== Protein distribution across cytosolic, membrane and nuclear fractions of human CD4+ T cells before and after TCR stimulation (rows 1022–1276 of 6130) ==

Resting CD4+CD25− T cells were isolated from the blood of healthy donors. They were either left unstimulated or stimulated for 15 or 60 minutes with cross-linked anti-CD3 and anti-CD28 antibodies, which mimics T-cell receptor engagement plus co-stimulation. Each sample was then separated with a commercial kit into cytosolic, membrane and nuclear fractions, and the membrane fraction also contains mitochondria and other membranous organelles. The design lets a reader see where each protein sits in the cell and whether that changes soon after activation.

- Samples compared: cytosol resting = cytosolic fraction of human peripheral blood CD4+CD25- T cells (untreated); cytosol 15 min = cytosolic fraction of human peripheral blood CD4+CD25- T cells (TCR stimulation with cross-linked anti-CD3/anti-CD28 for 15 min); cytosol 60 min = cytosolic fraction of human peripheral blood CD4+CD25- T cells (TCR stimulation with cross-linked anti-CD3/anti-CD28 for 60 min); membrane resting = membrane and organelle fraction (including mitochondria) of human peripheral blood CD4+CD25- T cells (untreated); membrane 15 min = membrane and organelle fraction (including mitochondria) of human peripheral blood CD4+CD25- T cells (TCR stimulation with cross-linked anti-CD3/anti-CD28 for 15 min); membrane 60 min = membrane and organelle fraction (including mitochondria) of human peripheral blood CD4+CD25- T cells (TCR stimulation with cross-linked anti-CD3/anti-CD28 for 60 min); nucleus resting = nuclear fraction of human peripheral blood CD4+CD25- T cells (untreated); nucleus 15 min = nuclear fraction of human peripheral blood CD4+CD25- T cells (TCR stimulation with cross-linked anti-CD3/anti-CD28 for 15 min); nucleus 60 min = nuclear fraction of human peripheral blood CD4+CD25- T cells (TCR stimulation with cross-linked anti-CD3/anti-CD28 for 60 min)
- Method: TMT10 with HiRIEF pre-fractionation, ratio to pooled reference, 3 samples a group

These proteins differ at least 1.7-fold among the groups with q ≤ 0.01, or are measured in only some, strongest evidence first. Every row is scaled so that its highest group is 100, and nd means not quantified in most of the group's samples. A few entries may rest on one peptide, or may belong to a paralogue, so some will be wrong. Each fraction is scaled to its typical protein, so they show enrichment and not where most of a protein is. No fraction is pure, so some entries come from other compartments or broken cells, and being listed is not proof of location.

symbol,protein_id,description,cytosol resting,cytosol 15 min,cytosol 60 min,membrane resting,membrane 15 min,membrane 60 min,nucleus resting,nucleus 15 min,nucleus 60 min
ETFA,P13804,"Electron transfer flavoprotein subunit alpha, mitochondrial",18,19,18,97,94,100,37,37,29
RLIG1,Q8N999,RNA ligase 1,100,95,90,37,38,32,16,17,13
GYS1,P13807,"Glycogen [starch] synthase, muscle",100,100,100,28,26,21,17,21,24
DBI,P07108,Acyl-CoA-binding protein,99,100,96,27,26,20,16,16,22
DCK,P27707,Deoxycytidine kinase,97,100,98,27,27,22,17,18,23
SNRNP70,P08621,U1 small nuclear ribonucleoprotein 70 kDa,15,14,14,35,38,42,82,76,100
CSK,P41240,Tyrosine-protein kinase CSK,95,100,93,28,28,22,20,20,26
RGS3,P49796,Regulator of G-protein signaling 3,100,96,92,28,29,24,18,21,19
ACTR8,Q9H981,Actin-related protein 8,20,18,20,16,18,18,85,72,100
CMPK1,P30085,UMP-CMP kinase,97,100,94,24,23,17,20,17,23
CHERP,Q8IWX8,Calcium homeostasis endoplasmic reticulum protein,16,17,17,28,30,32,86,78,100
SEPTIN9,Q9UHD8,Septin-9,92,100,94,29,27,23,23,22,26
GNPDA1,P46926,Glucosamine-6-phosphate deaminase 1,92,100,93,25,24,19,18,17,23
PDE6D,O43924,"Retinal rod rhodopsin-sensitive cGMP 3',5'-cyclic phosphodiesterase subunit delta",98,99,100,24,26,19,12,16,15
SNRPA1,P09661,U2 small nuclear ribonucleoprotein A',18,18,19,44,43,47,79,78,100
CBL,P22681,E3 ubiquitin-protein ligase CBL,94,100,98,36,37,32,21,24,22
BOLA3,Q53S33,BolA-like protein 3,13,15,15,90,88,100,37,37,24
PPP1R7,Q15435,Protein phosphatase 1 regulatory subunit 7,99,100,97,29,29,25,23,22,29
TIMM10,P62072,Mitochondrial import inner membrane translocase subunit Tim10,18,17,17,99,94,100,40,37,27
NMRK1,Q9NWW6,Nicotinamide riboside kinase 1,89,94,100,16,15,10,15,17,20
STK17B,O94768,Serine/threonine-protein kinase 17B,96,100,95,28,26,26,20,23,26
PTK2B,Q14289,Protein-tyrosine kinase 2-beta,97,100,98,30,29,25,22,23,26
POMGNT2,Q8NAT1,"Protein O-linked-mannose beta-1,4-N-acetylglucosaminyltransferase 2",11,12,11,35,32,34,67,60,100
NUP188,Q5SRE5,Nucleoporin NUP188,16,18,17,14,13,13,87,72,100
METAP2,P50579,Methionine aminopeptidase 2,92,100,93,40,34,33,17,16,10
SNX5,Q9Y5X3,Sorting nexin-5,99,100,99,31,29,27,19,19,19
SCFD2,Q8WU76,Sec1 family domain-containing protein 2,13,14,13,92,90,100,35,34,24
NDUFB11,Q9NX14,"NADH dehydrogenase [ubiquinone] 1 beta subcomplex subunit 11, mitochondrial",13,14,14,82,86,100,37,38,23
PDK2,Q15119,"[Pyruvate dehydrogenase (acetyl-transferring)] kinase isozyme 2, mitochondrial",17,15,15,82,78,100,44,44,40
RBM22,Q9NW64,Pre-mRNA-splicing factor RBM22,19,17,19,20,20,21,92,72,100
MAD2L1,Q13257,Mitotic spindle assembly checkpoint protein MAD2A,15,15,17,18,17,15,70,70,100
GMFG,O60234,Glia maturation factor gamma,94,96,100,25,27,21,20,22,22
CDK5RAP3,Q96JB5,CDK5 regulatory subunit-associated protein 3,15,17,15,83,82,100,41,40,34
ZDHHC6,Q9H6R6,Palmitoyltransferase ZDHHC6,17,17,18,93,91,100,34,37,23
M6PR,P20645,Cation-dependent mannose-6-phosphate receptor,20,21,19,94,90,100,38,38,28
CAPN1,P07384,Calpain-1 catalytic subunit,99,96,100,31,30,26,25,24,31
TKTL2,Q9H0I9,Transketolase-like protein 2,100,99,97,34,37,31,21,16,19
AGPAT5,Q9NUQ2,1-acyl-sn-glycerol-3-phosphate acyltransferase epsilon,13,16,13,86,83,100,48,39,38
TUFM,P49411,"Elongation factor Tu, mitochondrial",21,21,20,87,90,100,41,41,36
CAMK2G,ENSP00000319060.3,calcium/calmodulin dependent protein kinase II gamma,100,100,84,27,25,23,12,19,18
LPGAT1,Q92604,Acyl-CoA:lysophosphatidylglycerol acyltransferase 1,16,15,15,85,93,100,37,41,27
PRKX,P51817,cAMP-dependent protein kinase catalytic subunit PRKX,96,100,88,32,28,28,11,15,12
ACADVL,P49748,"Very long-chain specific acyl-CoA dehydrogenase, mitochondrial",21,20,21,100,88,97,42,42,34
LRPPRC,P42704,"Leucine-rich PPR motif-containing protein, mitochondrial",21,22,22,94,89,100,42,41,32
TSFM,ENSP00000388330.2,"Ts translation elongation factor, mitochondrial",19,20,20,92,88,100,33,34,24
RPUSD3,Q6P087,Mitochondrial mRNA pseudouridine synthase RPUSD3,14,14,20,48,48,52,81,72,100
UEVLD,Q8IX04,Ubiquitin-conjugating enzyme E2 variant 3,100,97,99,28,30,23,19,16,23
SOD2,P04179,"Superoxide dismutase [Mn], mitochondrial",19,20,20,96,89,100,34,34,26
SFSWAP,Q12872,"Splicing factor, suppressor of white-apricot homolog",15,15,17,24,26,27,65,69,100
PREP,ENSP00000358106.3,prolyl endopeptidase,100,96,98,26,26,20,25,21,28
GOLM2,Q6P4E1,Protein GOLM2,18,19,19,92,84,100,37,37,28
MSL1,ENSP00000462731.1,male specific lethal 1 homolog,11,10,11,10,12,11,76,68,100
NPAT,Q14207,Protein NPAT,10,10,12,17,20,19,80,77,100
DGKE,ENSP00000458493.1,diacylglycerol kinase epsilon,16,17,18,75,68,82,83,77,100
PDE3B,Q13370,"cGMP-inhibited 3',5'-cyclic phosphodiesterase 3B",18,17,22,98,93,100,43,45,37
NCLN,Q969V3,BOS complex subunit NCLN,16,17,16,87,83,100,37,41,44
KIAA1143,Q96AT1,Uncharacterized protein KIAA1143,93,100,96,34,33,29,19,24,28
SSBP1,Q04837,"Single-stranded DNA-binding protein, mitochondrial",21,21,22,99,97,100,52,49,47
GLRX,P35754,Glutaredoxin-1,100,100,99,23,22,14,20,17,28
TIPRL,O75663,TIP41-like protein,98,97,100,25,27,20,18,20,17
MVD,P53602,Diphosphomevalonate decarboxylase,99,99,100,26,27,20,16,16,16
SDHB,P21912,"Succinate dehydrogenase [ubiquinone] iron-sulfur subunit, mitochondrial",18,17,14,94,81,100,33,33,21
G6PD,P11413,Glucose-6-phosphate 1-dehydrogenase,97,98,100,26,27,20,24,23,33
GOT2,P00505,"Aspartate aminotransferase, mitochondrial",19,21,22,100,94,98,35,37,27
MPG,ENSP00000388097.1,N-methylpurine DNA glycosylase,13,13,13,17,17,18,71,92,100
SNX6,Q9UNH7,Sorting nexin-6,97,99,100,34,33,28,21,24,23
HPCAL4,Q9UM19,Hippocalcin-like protein 4,94,99,100,25,27,18,20,23,24
ANXA4,P09525,Annexin A4,93,100,96,30,29,22,19,17,19
LRRC8D,Q7L1W4,Volume-regulated anion channel subunit LRRC8D,16,22,17,87,86,100,80,71,83
LTN1,O94822,E3 ubiquitin-protein ligase listerin,97,98,100,25,26,20,19,21,20
SCRN1,Q12765,Secernin-1,99,100,99,27,30,24,19,19,19
PPP3R1,ENSP00000387148.1,"protein phosphatase 3 regulatory subunit B, alpha",94,98,100,31,30,25,19,19,20
MRPL49,Q13405,Large ribosomal subunit protein mL49,12,10,12,100,93,92,42,44,30
DERA,Q9Y315,Deoxyribose-phosphate aldolase,95,98,100,26,26,20,20,19,26
CHCHD3,Q9NX63,MICOS complex subunit MIC19,20,19,21,97,89,100,44,50,38
TTC27,Q6P3X3,Tetratricopeptide repeat protein 27,100,97,100,25,25,20,22,21,23
PSTPIP1,O43586,Proline-serine-threonine phosphatase-interacting protein 1,97,98,100,35,37,32,12,17,15
CHD3,Q12873,Chromodomain-helicase-DNA-binding protein 3,18,18,18,32,33,36,93,69,100
NUP98,P52948,Nuclear pore complex protein Nup98-Nup96,15,16,15,16,17,17,100,85,99
ARFGEF1,Q9Y6D6,Brefeldin A-inhibited guanine nucleotide-exchange protein 1,100,94,97,29,30,22,21,21,23
RETREG3,Q86VR2,Reticulophagy regulator 3,19,19,14,92,88,100,37,35,28
IFRD2,Q12894,Interferon-related developmental regulator 2,100,99,98,24,23,18,19,18,20
ANK1,P16157,Ankyrin-1,97,94,100,28,27,22,23,22,19
NUP93,Q8N1F7,Nuclear pore complex protein Nup93,16,17,16,13,14,13,96,80,100
NIPSNAP1,Q9BPW8,Protein NipSnap homolog 1,17,19,19,97,77,100,80,72,77
TRAPPC6B,Q86SZ2,Trafficking protein particle complex subunit 6B,100,85,98,38,38,29,20,18,23
SNX1,Q13596,Sorting nexin-1,95,100,96,36,35,30,21,25,24
UBFD1,ENSP00000456292.1,ubiquitin family domain containing 1,99,100,100,31,29,27,13,14,16
SF3A1,Q15459,Splicing factor 3A subunit 1,18,17,18,39,41,43,92,88,100
AFG3L2,Q9Y4W6,Mitochondrial inner membrane m-AAA protease component AFG3L2,20,20,21,93,89,100,43,45,34
STBD1,O95210,Starch-binding domain-containing protein 1,13,17,14,96,88,100,37,42,21
WBP11,Q9Y2W2,WW domain-binding protein 11,19,18,19,29,29,31,88,76,100
GPI,P06744,Glucose-6-phosphate isomerase,100,97,99,26,28,21,21,21,25
ACSF2,ENSP00000425964.1,acyl-CoA synthetase family member 2,15,17,17,100,87,97,33,36,25
RABGGTB,P53611,Geranylgeranyl transferase type-2 subunit beta,97,100,100,22,24,17,22,19,20
VAV1,ENSP00000443242.2,vav guanine nucleotide exchange factor 1,98,99,100,28,29,22,22,22,28
FAM136A,Q96C01,Protein FAM136A,21,19,19,95,94,100,44,42,43
FAM177A1,ENSP00000452223.1,family with sequence similarity 177 member A1,18,18,19,92,86,100,30,39,25
UFL1,O94874,E3 UFM1-protein ligase 1,20,22,23,83,88,100,51,50,49
TEFM,Q96QE5,"Transcription elongation factor, mitochondrial",12,11,11,23,22,26,61,66,100
DNTTIP1,Q9H147,Deoxynucleotidyltransferase terminal-interacting protein 1,13,14,15,12,13,14,88,79,100
TRMT10C,Q7L0Y3,tRNA methyltransferase 10 homolog C,23,21,21,89,82,100,49,53,44
IMP3,Q9NV31,U3 small nucleolar ribonucleoprotein protein IMP3,14,14,17,22,21,22,81,73,100
NUP133,Q8WUM0,Nuclear pore complex protein Nup133,17,16,16,17,16,16,91,85,100
DYNC1LI1,Q9Y6G9,Cytoplasmic dynein 1 light intermediate chain 1,99,99,100,28,27,22,31,26,31
TATDN1,Q6P1N9,Deoxyribonuclease TATDN1,95,100,95,41,40,37,19,21,21
PCYT2,Q99447,Ethanolamine-phosphate cytidylyltransferase,95,100,97,30,29,24,20,20,22
MAN1A2,O60476,"Mannosyl-oligosaccharide 1,2-alpha-mannosidase IB",23,20,21,98,92,100,47,39,36
FBXO4,ENSP00000421749.1,F-box protein 4,91,94,100,28,28,23,16,18,27
PPM1K,ENSP00000295908.7,"protein phosphatase, Mg2+/Mn2+ dependent 1K",14,16,18,84,90,100,36,35,23
LPCAT3,Q6P1A2,Lysophospholipid acyltransferase 5,15,15,18,96,86,100,36,34,26
NUBP2,Q9Y5Y2,Cytosolic Fe-S cluster assembly factor NUBP2,88,92,100,25,22,18,14,15,13
ESCO1,Q5FWF5,N-acetyltransferase ESCO1,7,6,7,7,7,8,100,79,88
TMEM70,Q9BUB7,"Transmembrane protein 70, mitochondrial",15,17,16,86,92,100,35,36,28
ARL6IP5,O75915,PRA1 family protein 3,16,16,16,91,83,100,31,33,25
AKAP8,O43823,A-kinase anchor protein 8,15,17,16,33,37,34,98,79,100
RHOT2,Q8IXI1,Mitochondrial Rho GTPase 2,19,18,20,91,90,100,38,40,27
MARS2,Q96GW9,"Methionine--tRNA ligase, mitochondrial",14,14,13,91,79,100,33,34,17
CFAP36,Q96G28,Cilia- and flagella-associated protein 36,98,100,99,25,24,20,28,21,34
SGTA,O43765,Small glutamine-rich tetratricopeptide repeat-containing protein alpha,98,100,97,35,35,30,17,19,19
GSTO1,P78417,Glutathione S-transferase omega-1,100,98,97,30,31,23,23,22,28
NDUFAF6,Q330K2,"NADH dehydrogenase (ubiquinone) complex I, assembly factor 6",9,8,10,91,94,100,34,43,30
FKBP8,Q14318,Peptidyl-prolyl cis-trans isomerase FKBP8,9,9,15,77,42,53,85,93,100
REST,Q13127,RE1-silencing transcription factor,16,16,15,23,21,22,85,94,100
DDX24,Q9GZR7,ATP-dependent RNA helicase DDX24,20,19,19,28,29,29,86,72,100
MTCH2,Q9Y6C9,Mitochondrial carrier homolog 2,19,16,18,93,93,100,46,42,33
MYO1F,ENSP00000344871.6,myosin IF,100,98,97,25,26,20,28,25,31
KIAA0513,O60268,Uncharacterized protein KIAA0513,90,100,92,27,27,24,14,16,16
RNF123,Q5XPI4,E3 ubiquitin-protein ligase RNF123,95,97,100,28,29,24,15,13,14
NDUFV3,P56181,"NADH dehydrogenase [ubiquinone] flavoprotein 3, mitochondrial",19,19,20,87,81,100,36,37,29
TADA1,Q96BN2,Transcriptional adapter 1,14,12,11,21,26,24,93,87,100
KDM1B,Q8NB78,Lysine-specific histone demethylase 2,12,12,11,18,19,21,81,76,100
ATOX1,O00244,Copper transport protein ATOX1,98,98,100,27,28,21,22,17,23
YKT6,O15498,Synaptobrevin homolog YKT6,94,100,95,29,27,24,19,20,22
EEF2,P13639,Elongation factor 2,96,100,93,26,27,21,26,22,32
SEPT11,ENSP00000426344.1,septin 11,100,95,100,29,28,21,18,18,22
HNRNPU,Q00839,Heterogeneous nuclear ribonucleoprotein U,16,15,16,47,47,60,98,79,100
IMMT,ENSP00000254636.5,inner membrane mitochondrial protein,9,10,12,38,31,40,85,81,100
CSE1L,P55060,Exportin-2,92,100,88,22,23,17,21,20,26
ATG4B,Q9Y4P1,Cysteine protease ATG4B,100,99,98,22,25,18,17,17,16
BUD31,P41223,Protein BUD31 homolog,19,18,19,24,24,24,72,70,100
MLKL,Q8NB16,Mixed lineage kinase domain-like protein,88,100,95,33,31,27,19,25,21
MTPN,P58546,Myotrophin,100,97,95,22,22,16,13,15,13
GSTM3,P21266,Glutathione S-transferase Mu 3,90,90,100,19,17,12,15,14,19
NUDT5,Q9UKK9,ADP-sugar pyrophosphatase,97,100,96,29,28,22,22,22,25
ITPR1,Q14643,"Inositol 1,4,5-trisphosphate-gated calcium channel ITPR1",21,21,20,88,92,100,49,47,41
OSBPL8,Q9BZF1,Oxysterol-binding protein-related protein 8,17,15,18,89,82,100,44,46,39
BCL10,ENSP00000359612.1,B-cell CLL/lymphoma 10,99,100,93,29,28,28,17,17,18
DBNL,Q9UJU6,Drebrin-like protein,95,100,93,21,24,16,11,12,11
MYD88,ENSP00000379625.3,myeloid differentiation primary response 88,90,100,94,30,29,23,16,17,24
MFN2,O95140,Mitofusin-2,18,18,18,93,87,100,36,41,30
BRD8,ENSP00000398084.1,bromodomain containing 8,14,12,12,20,21,20,86,97,100
MCUR1,Q96AQ8,Mitochondrial calcium uniporter regulator 1,19,18,20,83,80,100,34,36,26
PHPT1,Q9NRX4,14 kDa phosphohistidine phosphatase,95,100,90,24,25,17,24,20,22
EXOG,Q9Y2C4,"Nuclease EXOG, mitochondrial",13,14,14,96,99,100,57,58,56
HARS1,P12081,"Histidine--tRNA ligase, cytoplasmic",100,97,95,26,27,21,20,19,23
GPN1,Q9HCN4,GPN-loop GTPase 1,94,91,100,29,31,26,23,18,25
RGS10,O43665,Regulator of G-protein signaling 10,96,100,100,29,28,22,20,23,21
ITPR2,Q14571,"Inositol 1,4,5-trisphosphate-gated calcium channel ITPR2",19,20,20,90,94,100,43,42,35
UBA7,P41226,Ubiquitin-like modifier-activating enzyme 7,97,100,98,23,21,18,20,19,20
UGP2,Q16851,UTP--glucose-1-phosphate uridylyltransferase,97,100,96,35,33,31,24,23,26
MAK16,Q9BXY0,Protein MAK16 homolog,12,11,13,10,12,9,66,52,100
UQCRB,P14927,Cytochrome b-c1 complex subunit 7,11,10,11,89,86,100,38,34,28
VCL,P18206,Vinculin,100,99,97,27,28,21,24,23,31
OXSR1,O95747,Serine/threonine-protein kinase OSR1,97,100,94,26,27,23,22,22,26
LASP1,Q14847,LIM and SH3 domain protein 1,100,99,100,27,27,22,27,24,34
MTR,Q99707,Methionine synthase,96,100,97,27,29,21,21,20,22
ENSP00000483086.2,ENSP00000483086.2,,8,10,12,93,100,80,47,37,34
SKIC2,Q15477,Superkiller complex protein 2,98,100,98,29,28,22,20,21,23
COX17,Q14061,Cytochrome c oxidase copper chaperone,12,14,12,100,75,86,22,27,20
PEX11B,O96011,Peroxisomal membrane protein 11B,20,22,21,90,84,100,36,37,26
NDUFAF1,Q9Y375,"Complex I intermediate-associated protein 30, mitochondrial",11,11,11,90,76,100,27,29,14
RANBP1,P43487,Ran-specific GTPase-activating protein,98,99,100,29,29,22,20,22,23
ASH2L,Q9UBL3,Set1/Ash2 histone methyltransferase complex subunit ASH2,18,17,18,33,33,36,75,80,100
OLA1,Q9NTK5,Obg-like ATPase 1,90,100,90,24,22,17,22,23,28
SRSF9,Q13242,Serine/arginine-rich splicing factor 9,16,17,16,21,21,24,90,77,100
JUND,P17535,Transcription factor JunD,17,18,15,22,24,27,86,84,100
SOD1,P00441,Superoxide dismutase [Cu-Zn],100,100,96,28,28,23,19,17,20
CASP6,P55212,Caspase-6,100,93,97,24,26,19,18,18,22
HNRNPAB,Q99729,Heterogeneous nuclear ribonucleoprotein A/B,12,12,14,39,33,45,100,80,97
SAMM50,Q9Y512,Sorting and assembly machinery component 50 homolog,20,19,20,90,77,100,46,47,37
PDIA3,P30101,Protein disulfide-isomerase A3,21,21,21,89,86,100,34,32,24
DUSP3,P51452,Dual specificity protein phosphatase 3,100,98,93,27,25,22,21,15,21
FKBP1A,P62942,Peptidyl-prolyl cis-trans isomerase FKBP1A,98,91,100,26,27,22,19,21,23
APRT,P07741,Adenine phosphoribosyltransferase,100,100,98,28,26,22,25,25,30
PABPN1,Q86U42,Polyadenylate-binding protein 2,18,16,17,37,39,41,91,80,100
AGL,P35573,Glycogen debranching enzyme,98,100,99,29,29,23,23,23,26
GRAP2,O75791,GRB2-related adapter protein 2,98,100,98,32,32,26,25,23,29
MYSM1,Q5VVJ2,Deubiquitinase MYSM1,16,15,16,23,23,25,95,79,100
PPME1,Q9Y570,Protein phosphatase methylesterase 1,100,93,95,24,23,19,20,21,22
PGD,P52209,"6-phosphogluconate dehydrogenase, decarboxylating",100,100,99,26,26,21,23,23,29
ELAVL1,Q15717,ELAV-like protein 1,13,12,12,20,21,22,100,78,98
COMTD1,Q86VU5,Catechol O-methyltransferase domain-containing protein 1,21,19,21,87,83,100,44,47,36
ADD2,P35612,Beta-adducin,18,19,20,16,15,15,79,77,100
SPIN1,Q9Y657,Spindlin-1,16,15,15,20,22,23,85,88,100
DECR1,Q16698,"2,4-dienoyl-CoA reductase [(3E)-enoyl-CoA-producing], mitochondrial",19,18,19,86,80,87,89,95,100
AHSA1,O95433,Activator of 90 kDa heat shock protein ATPase homolog 1,93,95,100,23,23,18,20,21,22
ADD3,Q9UEY8,Gamma-adducin,15,15,20,18,16,18,91,65,100
COA7,Q96BR5,Cytochrome c oxidase assembly factor 7,19,14,15,100,94,95,37,44,29
KHDRBS1,Q07666,"KH domain-containing, RNA-binding, signal transduction-associated protein 1",14,14,14,24,26,27,92,73,100
RARS1,P54136,"Arginine--tRNA ligase, cytoplasmic",100,98,97,32,31,27,25,23,29
PGM2,Q96G03,Phosphopentomutase,97,100,92,30,30,26,22,23,26
CASP2,P42575,Caspase-2,100,99,100,32,31,28,22,21,25
AKR1B1,P15121,Aldo-keto reductase family 1 member B1,96,98,100,27,28,21,23,21,26
MRPL19,P49406,Large ribosomal subunit protein bL19m,18,17,20,98,84,100,46,47,34
MLYCD,O95822,"Malonyl-CoA decarboxylase, mitochondrial",20,21,21,99,92,100,39,40,31
IMPACT,Q9P2X3,Protein IMPACT,96,100,86,25,23,19,16,19,16
NAA15,Q9BXJ9,"N-alpha-acetyltransferase 15, NatA auxiliary subunit",87,91,80,16,18,13,78,50,100
CWC22,Q9HCG8,Pre-mRNA-splicing factor CWC22 homolog,19,19,17,33,33,31,100,83,99
POLR2C,P19387,DNA-directed RNA polymerase II subunit RPB3,18,19,19,18,19,19,77,71,100
RNF31,Q96EP0,E3 ubiquitin-protein ligase RNF31,94,100,94,26,25,22,21,22,26
RIPK1,Q13546,Receptor-interacting serine/threonine-protein kinase 1,93,100,95,30,29,25,21,20,22
CAPG,P40121,Macrophage-capping protein,98,96,100,27,27,23,29,26,34
NOC4L,Q9BVI4,Nucleolar complex protein 4 homolog,11,12,11,12,13,13,72,59,100
SLX9,Q9NSI2,Ribosome biogenesis protein SLX9 homolog,25,23,19,16,17,16,88,81,100
SKIC3,Q6PGP7,Superkiller complex protein 3,98,100,99,30,27,25,23,23,25
DBT,P11182,"Lipoamide acyltransferase component of branched-chain alpha-keto acid dehydrogenase complex, mitochondrial",24,23,23,91,85,100,40,42,34
SLC25A3,Q00325,Solute carrier family 25 member 3,23,22,22,95,86,100,45,45,40
CSTF1,Q05048,Cleavage stimulation factor subunit 1,18,15,19,29,32,29,84,75,100
ATP2A2,P16615,Sarcoplasmic/endoplasmic reticulum calcium ATPase 2,19,18,19,97,88,100,43,41,30
ARHGEF6,Q15052,Rho guanine nucleotide exchange factor 6,98,100,98,39,38,33,23,25,27
SPTBN1,Q01082,"Spectrin beta chain, non-erythrocytic 1",15,11,23,14,11,12,66,85,100
TBCB,Q99426,Tubulin-folding cofactor B,95,95,100,25,26,21,24,22,26
CS,ENSP00000440543.2,citrate synthase,23,24,24,90,89,100,39,42,30
NOM1,Q5C9Z4,Nucleolar MIF4G domain-containing protein 1,17,18,21,53,54,57,75,73,100
NUDC,Q9Y266,Nuclear migration protein nudC,100,98,98,30,29,24,21,20,22
CZIB,Q9NWV4,CXXC motif containing zinc binding protein,92,95,100,25,26,18,20,19,35
MYL12A,P19105,Myosin regulatory light chain 12A,85,86,100,25,25,19,23,21,26
GOLGB1,Q14789,Golgin subfamily B member 1,23,23,23,90,89,100,40,40,35
GRPEL1,Q9HAV7,"GrpE protein homolog 1, mitochondrial",20,18,19,100,98,97,38,38,30
RB1,P06400,Retinoblastoma-associated protein,17,15,18,19,21,21,84,59,100
ENSP00000378279.2,ENSP00000378279.2,matrin 3,11,12,11,19,21,22,91,66,100
AAMP,ENSP00000416394.1,angio associated migratory cell protein,98,100,95,28,28,21,16,16,24
SCLY,Q96I15,Selenocysteine lyase,96,100,98,37,41,36,19,21,19
HINT1,P49773,Adenosine 5'-monophosphoramidase HINT1,95,100,98,26,25,20,21,21,23
PPP2R5A,Q15172,Serine/threonine-protein phosphatase 2A 56 kDa regulatory subunit alpha isoform,95,100,98,29,28,22,20,19,23
RTCA,O00442,RNA 3'-terminal phosphate cyclase,100,100,95,28,27,26,24,20,25
SNRPA,P09012,U1 small nuclear ribonucleoprotein A,17,17,19,42,44,45,97,83,100
MORC2,Q9Y6X9,ATPase MORC2,20,21,21,29,30,35,83,62,100
SMARCC1,Q92922,SWI/SNF complex subunit SMARCC1,17,16,16,35,36,42,85,80,100
MTIF3,Q9H2K0,"Translation initiation factor IF-3, mitochondrial",11,14,14,53,49,55,89,99,100
MED9,Q9NWA0,Mediator of RNA polymerase II transcription subunit 9,14,14,17,47,43,48,85,84,100
LRWD1,Q9UFC0,Leucine-rich repeat and WD repeat-containing protein 1,17,15,17,29,29,32,72,75,100
MECR,Q9BV79,"Enoyl-[acyl-carrier-protein] reductase, mitochondrial",16,17,17,86,88,100,40,45,39
NAT1,P18440,Arylamine N-acetyltransferase 1,96,100,100,22,20,15,14,18,15
RNH1,P13489,Ribonuclease inhibitor,100,99,96,28,28,23,26,25,32
HSP90AA1,P07900,Heat shock protein HSP 90-alpha,99,100,99,39,38,34,26,25,27
NDUFA13,Q9P0J0,NADH dehydrogenase [ubiquinone] 1 alpha subcomplex subunit 13,21,21,18,81,88,100,35,34,29
CLYBL,Q8N0X4,"Citramalyl-CoA lyase, mitochondrial",17,18,19,100,99,90,37,36,26
PLGRKT,Q9HBL7,Plasminogen receptor (KT),14,13,14,94,88,100,43,47,36
YY1,P25490,Transcriptional repressor protein YY1,16,14,16,29,29,31,78,91,100
MRPL16,Q9NX20,Large ribosomal subunit protein uL16m,17,17,16,92,83,100,58,58,53
RINT1,Q6NUQ1,RAD50-interacting protein 1,18,18,21,95,88,100,31,39,24
TMX1,Q9H3N1,Thioredoxin-related transmembrane protein 1,23,24,25,91,86,100,38,40,29
USP5,P45974,Ubiquitin carboxyl-terminal hydrolase 5,100,96,100,30,31,26,25,24,31